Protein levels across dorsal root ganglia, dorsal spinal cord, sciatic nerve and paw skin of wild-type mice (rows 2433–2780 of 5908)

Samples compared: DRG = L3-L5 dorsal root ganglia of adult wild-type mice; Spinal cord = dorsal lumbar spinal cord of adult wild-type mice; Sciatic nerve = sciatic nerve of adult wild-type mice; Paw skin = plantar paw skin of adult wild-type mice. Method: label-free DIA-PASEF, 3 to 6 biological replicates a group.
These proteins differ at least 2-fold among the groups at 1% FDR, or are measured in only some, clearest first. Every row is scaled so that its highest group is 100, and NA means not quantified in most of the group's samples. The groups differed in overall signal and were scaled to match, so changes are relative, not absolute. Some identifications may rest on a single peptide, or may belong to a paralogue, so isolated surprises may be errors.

Gene	Protein id	DRG	Spinal cord	Sciatic nerve	Paw skin
Cirbp	P60824	43	53	21	100
Rpl35	Q6ZWV7	51	27	12	100
Cd38	P56528	26	100	21	NA
Eif3f	Q9DCH4	66	28	35	100
Pde4d	Q01063	19	100	NA	NA
Ndufa7	Q9Z1P6	28	100	24	23
Ube2l3	P68037	32	62	100	30
Gria4	Q9Z2W8	20	100	NA	NA
Filip1l	Q6P6L0	12	NA	37	100
Otud4	B2RRE7	61	20	47	100
Prdx6	O08709	30	100	63	71
Toe1	Q9D2E2	66	NA	18	100
Mrps28	Q9CY16	50	100	25	27
Mtch2	Q791V5	55	100	36	27
Dph2	Q9CR25	23	23	100	78
Tmed5	Q9CXE7	38	21	29	100
Sdr39u1	Q5M8N4	56	100	27	26
Olfm1	O88998	28	100	24	NA
Rpl23a	P62751	89	30	37	100
Me3	Q8BMF3	19	100	32	NA
Mug2	P28666	32	13	NA	100
Slc25a51	Q5HZI9	68	100	44	21
Dnajc24	Q91ZF0	27	88	100	42
Pi4ka	E9Q3L2	46	100	34	52
Crtc1	Q68ED7	24	83	100	38
Ddx39b	Q9Z1N5	87	48	29	100
Prrc2c	Q3TLH4	80	29	43	100
Wbp2	P97765	100	49	100	28
Usp39	Q3TIX9	48	31	31	100
Ap3m2	Q8R2R9	30	100	27	NA
Ccs	Q9WU84	28	37	100	54
Supv3l1	Q80YD1	43	100	28	48
Hebp2	Q9WU63	35	28	100	32
Zyg11b	Q3UFS0	100	94	62	26
Metap2	O08663	77	35	31	100
Micall1	Q8BGT6	19	72	44	100
Rplp1	P47955	100	26	30	93
Wasf2	Q8BH43	66	29	100	72
Gga2	Q6P5E6	100	22	76	64
Sh3glb1/Sh3glb2	Q9JK48	33	100	45	23
Rab30	Q923S9	35	100	21	21
Plcd4	Q8K3R3	100	29	19	NA
Wdsub1	Q9D0I6	27	32	100	28
RO60	O08848	28	32	44	100
Ston1	Q8CDJ8	34	NA	100	22
Dkk3	Q9QUN9	45	20	100	NA
Rtn4rl2	Q7M6Z0	24	15	100	NA
Apoa1	Q00623	22	16	100	54
Ldlrap1	Q8C142	19	40	43	100
Nucb1	Q02819	100	40	30	55
Arl1	P61211	100	59	23	64
Septin8	Q8CHH9	32	100	35	27
Rtf2	Q99K95	100	17	NA	66
Zfr	O88532	46	100	33	38
Snx2	Q9CWK8	41	36	97	100
Syncrip	Q7TMK9	75	35	37	100
Cttn	Q60598	33	100	46	76
Mcam	Q8R2Y2	48	38	100	32
U2af1	Q9D883	73	46	23	100
Ube2v2	Q9D2M8	32	100	47	20
Qprt	Q91X91	39	17	100	35
Psmd9	Q9CR00	32	43	100	58
Znf22	Q9ERU3	100	20	40	43
Farsa	Q8C0C7	100	30	32	41
Golga3	P55937	100	84	49	31
Rps6ka3	P18654	62	32	100	70
Uevld	Q3U1V6	30	35	37	100
Dnajc11	Q5U458	32	100	60	48
Bclaf1	Q8K019	37	28	47	100
Nlgn1/Nlgn2	Q99K10	23	100	NA	NA
Dtd2	Q8BHA3	30	28	100	18
Fbxo45	Q8K3B1	13	100	NA	NA
Sspn	Q62147	62	39	100	27
Atad1	Q9D5T0	79	100	29	42
Rps17	P63276	100	22	34	65
Ngef	Q8CHT1	17	100	NA	31
Nck1	Q99M51	43	75	100	32
Phf5a	P83870	66	62	28	100
Gsdme	Q9Z2D3	30	87	100	NA
Nelfcd	Q922L6	43	45	18	100
Rabepk	Q8VCH5	26	100	35	32
Cnot10	Q8BH15	93	85	31	100
Adck1	Q9D0L4	35	63	100	26
Dync2i2	Q5U4F6	21	100	NA	NA
Cspg4	Q8VHY0	56	26	100	41
Mrps16	Q9CPX7	76	100	26	41
Noc2l	Q9WV70	28	14	NA	100
Aco2	Q99KI0	40	100	40	23
Fez2	Q6TYB5	26	21	100	46
Als2	Q920R0	70	39	100	22
Ahi1	Q8K3E5	16	100	NA	NA
Rgs3	Q9DC04	100	31	55	NA
Nxf1	Q99JX7	44	32	27	100
Gng12	Q9DAS9	92	26	100	18
Fhl2	O70433	19	NA	100	47
Cops8	Q8VBV7	50	100	81	24
Surf1	P09925	88	100	31	30
Gnaz	O70443	30	100	34	NA
Btf3	Q64152	100	49	NA	29
Exosc7	Q9D0M0	52	23	58	100
Ppp2r5b	Q6PD28	93	47	100	29
Ehbp1l1	Q99MS7	14	NA	100	64
Ddx6	P54823	91	35	36	100
Xab2	Q9DCD2	51	27	61	100
Trim9	Q8C7M3	53	100	22	NA
Rab39b	Q8BHC1	30	100	33	NA
Cdc73	Q8JZM7	51	28	43	100
Flrt2	Q8BLU0	22	34	100	NA
Samm50	Q8BGH2	100	96	53	32
Smg6	P61406	63	37	23	100
Tsr1	Q5SWD9	48	18	NA	100
Grm7	Q68ED2	24	100	NA	NA
Ppfia3	P60469	44	100	33	38
Pelp1	Q9DBD5	78	24	26	100
Psap	Q61207	100	40	24	44
Utp6	Q8VCY6	13	NA	NA	100
Anks1a	P59672	36	35	100	52
Ctif	Q6PEE2	100	35	NA	20
Irs1	P35569	17	17	100	60
Commd7	Q8BG94	42	100	47	25
Mrpl44	Q9CY73	100	36	NA	24
Crk	Q64010	45	76	100	32
Ube2f	Q9CY34	42	62	100	26
Paqr9	Q6TCG2	100	21	NA	NA
Ttc26	Ttc26	88	38	100	16
Utp11	Q9CZJ1	29	17	NA	100
Cad	B2RQC6	50	31	57	100
Pc	Q05920	63	83	100	27
Rrp12	Q6P5B0	100	23	NA	100
Slc20a1	Q61609	22	100	NA	NA
Uchl3	Q9JKB1	32	97	97	100
Caskin2	Q8VHK1	100	24	58	36
Il1rap	Q61730	30	59	100	63
Pde12	Q3TIU4	31	38	30	100
Rasip1	Q3U0S6	61	24	73	100
Ap3s1	Q9DCR2	57	100	44	24
Fnbp1	Q80TY0	59	61	100	30
Cdh11	P55288	100	69	70	27
Cdip1	Q9DB75	15	100	33	NA
Picalm	Q7M6Y3	48	100	58	32
Ifi205a	Q8CGE8	24	NA	100	64
Smap2	Q7TN29	68	100	92	26
Snx18	Q91ZR2	56	27	100	57
Ptprg	Q05909	52	100	27	64
Park7	Q99LX0	24	55	100	38
Leo1	Q5XJE5	59	24	NA	100
Mybpc2	Q5XKE0	2	3	100	58
Sgsm1	Q8BPQ7	37	100	27	NA
Pitpna	P53810	47	100	93	30
Syn3	Q8JZP2	11	100	NA	NA
Slc30a1	Q60738	50	93	100	21
Thoc1	Q8R3N6	41	28	66	100
Gnai3	Q9DC51	44	31	100	82
Axl	Q00993	24	NA	100	34
Stxbp5l	Q5DQR4	31	95	100	NA
Smcr8	Q3UMB5	25	100	35	NA
Stau1	Q9Z108	100	60	31	86
Cat	P24270	100	33	88	53
Shroom2	A2ALU4	33	100	77	NA
Tnik	P83510	40	100	32	NA
Git1	Q68FF6	55	100	95	30
Fhip2a	Q8CDM8	56	42	26	100
Pkp4	Q68FH0	34	100	32	31
Mri1	Q9CQT1	30	36	100	40
Nop53	Q8BK35	14	NA	NA	100
Sec14l2	Q99J08	32	100	44	34
Usp6nl	Q80XC3	100	19	64	57
Gda	Q9R111	31	45	100	100
Actg2	P63268	29	12	100	96
Rpap3	Q9D706	49	100	30	42
Htatip2	Q9Z2G9	54	30	35	100
Mrpl18	Q9CQL5	32	100	66	19
Slc25a15	Q9WVD5	31	100	29	33
Fn3krp	Q8K274	46	96	100	28
Elavl2/Elavl3/Elavl4	Q60899	100	26	NA	NA
Tprg1l	Q9DBS2	33	100	38	32
Dgki	D3YWQ0	100	35	40	NA
Gstp1	P19157	29	100	97	35
Eloa	Q8CB77	44	20	NA	100
Cab39l	Q9DB16	57	61	100	31
Sirt5	Q8K2C6	33	72	100	27
Hnrnpm	Q9D0E1	68	49	35	100
Pno1	Q9CPS7	15	NA	NA	100
Cr1l	Q64735	41	32	100	38
Ptprd/Ptprf	Q64487	23	100	NA	NA
Pitpnm1	O35954	30	100	34	NA
Tsen34	Q8BMZ5	100	16	35	53
Cd2ap	Q9JLQ0	56	35	100	88
Arhgap35	Q91YM2	100	99	86	30
Polr1c	P52432	37	24	27	100
Npepl1	Q6NSR8	59	34	100	33
Sf3b1	Q99NB9	75	39	34	100
Cbfb	Q08024	72	27	100	27
Il6st	Q00560	57	41	100	28
Tgfbrap1	Q3UR70	100	47	26	25
Atl3	Q91YH5	66	34	100	78
Ppp1r2	Q9DCL8	100	29	41	28
Ints1	Q6P4S8	100	25	NA	63
Impact	O55091	33	100	35	NA
Azgp1	Q64726	20	NA	100	70
Pik3r4	Q8VD65	49	100	67	36
Map3k20	Q9ESL4	33	22	44	100
Slc6a2	O55192	14	52	100	NA
Dars1	Q922B2	100	37	41	39
Ccar2	Q8VDP4	83	100	34	60
Pex5	O09012	100	87	31	90
Fkbp1a	P26883	51	64	100	22
Eefsec	Q9JHW4	30	100	43	71
Prxl2b	Q9DB60	27	100	50	78
Pls3	Q99K51	36	41	69	100
Phb	Phb	43	100	36	48
Celsr2	Q9R0M0	100	28	NA	35
Scamp3	O35609	34	100	35	30
Fbxo7	Q3U7U3	85	70	100	32
Msh2	P43247	30	27	23	100
Tcf25	Q8R3L2	100	89	28	61
Nudt16l1	Q8VHN8	40	25	32	100
Pex19	Q8VCI5	67	24	100	64
Stx4	P70452	39	32	100	62
Ppm1h	Q3UYC0	33	100	45	NA
Hdac1/Hdac2	O09106	18	30	NA	100
Vapa	Q9WV55	100	86	83	34
Apoa2	P09813	100	NA	52	13
Vipas39	Q8BGQ1	52	100	31	75
Plekha4	Q8VC98	26	NA	100	NA
Actr2	P61161	33	62	44	100
Hsp90b1	P08113	100	35	65	56
Yars1	Q91WQ3	76	100	60	37
Clcn4	Q61418	50	100	27	30
Reep5	Q60870	80	100	69	23
Snrpd2	P62317	100	66	36	86
Eif5b	Q05D44	54	54	29	100
Wbp11	Q923D5	92	59	33	100
Dhfr	P00375	29	34	68	100
Prkaca/Prkacb	P05132	49	100	42	30
Dhx8	A2A4P0	37	19	21	100
Dis3	Q9CSH3	39	47	30	100
Rbm39	Q8VH51	56	100	32	73
Thrsp	Q62264	16	NA	100	NA
Prrc2b	Q7TPM1	96	44	24	100
Calb1	P12658	29	100	38	NA
Ctsd	P18242	100	33	42	89
Nfu1	Q9QZ23	100	92	51	36
Mcat	Q8R3F5	41	100	27	32
Tut7	Q5BLK4	32	64	24	100
Tbrg4	Q91YM4	100	87	28	86
Rcor1	Q8CFE3	32	22	NA	100
Ada	P03958	32	26	28	100
Mterf2	Q8BKY8	100	97	28	NA
Cox7a2	P48771	100	55	20	NA
Stim1	P70302	60	42	28	100
Slc36a1	Q8K4D3	100	14	NA	34
Tbc1d9/Tbc1d9b	Q3UYK3	100	19	NA	NA
Ttll7	A4Q9F0	55	15	100	NA
Suclg2	Q9Z2I8	29	100	56	93
Dnajc9	Q91WN1	61	30	89	100
Syngr2	O55101	17	20	27	100
Gtf3c4	Q8BMQ2	95	63	28	100
Srp68	Q8BMA6	100	36	44	95
Fhl1	P97447	17	14	63	100
Anxa5	P48036	64	34	100	51
Abca7	Q91V24	62	100	42	33
Elmod1	Q3V1U8	15	100	NA	NA
Acin1	Q9JIX8	56	35	42	100
Pkig	O70139	100	NA	15	NA
Fen1	P39749	27	19	29	100
Abhd6	Q8R2Y0	66	100	31	72
Ywhah	P68510	100	91	79	28
Hsd17b10	O08756	55	48	100	30
Zswim8	Q3UHH1	100	31	NA	83
Fadd	Q61160	24	43	100	98
Fbln2	P37889	24	NA	98	100
Btf3l4	Q9CQH7	100	43	19	48
Rab23	P35288	37	100	33	35
Cwc15	Q9JHS9	45	28	28	100
Pygm	Q9WUB3	6	69	100	49
Tacc2	Q9JJG0	43	29	43	100
Arap2	Q8BZ05	22	33	NA	100
Mbd2	Q9Z2E1	54	33	100	59
Ccdc9	Q8VC31	45	24	68	100
Abhd14b	Q8VCR7	32	30	100	64
Renbp	P82343	43	31	100	23
Pm20d1	Q8C165	12	100	NA	51
Naaa	Q9D7V9	100	29	45	52
Gtf3c5	Q8R2T8	35	100	26	29
Gprasp2	Q8BUY8	95	100	20	NA
Ece1	Q4PZA2	100	25	59	76
Plod3	Q9R0E1	100	22	57	64
Ndc1	Q8VCB1	52	100	NA	22
Igbp1	Q61249	33	67	80	100
Mt-Cyb	P00158	20	100	NA	NA
Nono	Q99K48	77	42	31	100
Ppm1g	Q61074	77	37	40	100
Efl1	Q8C0D5	32	35	41	100
Rhot1	Q8BG51	71	100	35	32
Ppm1b	P36993	36	82	100	54
Mpc1	P63030	25	100	22	NA
Nemf	Q8CCP0	100	41	36	90
Cox4i2	Q91W29	16	100	35	NA
Selenof	Q9ERR7	100	30	52	49
Yrdc	Q3U5F4	28	100	52	76
Man2a1	P27046	20	NA	68	100
Qki	Q9QYS9	51	63	100	28
Sparcl1	P70663	32	100	41	NA
Mlycd	Q99J39	61	100	38	24
Chka	O54804	100	16	NA	NA
Khnyn	Q80U38	42	25	56	100
Dpy19l1	A6X919	25	100	NA	31
Arhgef9	Q3UTH8	8	100	NA	NA
Smtn	Q921U8	28	NA	100	41
Nit2	Q9JHW2	30	63	66	100
Slc25a19	Q9DAM5	54	100	27	NA
Ap1b1/Ap2b1	O35643	42	100	40	45
Cd14	P10810	25	NA	100	67
Acp3	Q8CE08	100	31	33	91
Abtb2	Q7TQI7	100	29	54	NA
Srbd1	Q497V5	70	19	NA	100
Ptk2b	Q9QVP9	43	18	85	100
Atp1b1	P14094	46	100	52	25
Ppm1l	Q8BHN0	83	53	100	26
Trim28	Q62318	47	84	39	100
Ssh2	Q5SW75	100	12	NA	NA
Nt5c3b	Q3UFY7	48	79	33	100
Cbwd1	Cbwd1	100	28	59	41
Grpel1	Q99LP6	46	100	51	21
Dpf2	Q61103	67	39	28	100
Ap1m1	P35585	83	100	61	30
Irs2	P81122	100	88	24	NA
Tial1	P70318	81	77	30	100
Pla2g4a	P47713	26	38	49	100
Gtf2e1	Q9D0D5	49	19	46	100
Camkk1	Q8VBY2	25	100	38	29
Suclg1	Q9WUM5	35	100	26	27
Mdh1	P14152	47	100	99	38
Cog7	Q3UM29	100	37	45	98
Uap1	Q91YN5	34	33	88	100
Psmc2	P46471	49	38	100	74
Aldh1a7	O35945	32	21	100	45
Myl6b	Q8CI43	4	10	14	100
Ythdf2/Ythdf3	Q91YT7	100	25	91	82
Lrrfip2	Q91WK0	35	91	32	100
Nt5e	Q61503	90	31	100	57
Edf1	Q9JMG1	100	28	68	36
Dglucy	Q8BH86	51	100	86	28
Nudt6	Q8CH40	13	NA	77	100
Dgke	Q9R1C6	100	95	72	27
Rbm4	Q8C7Q4	22	100	39	23
Irf2bp2	E9Q1P8	21	20	28	100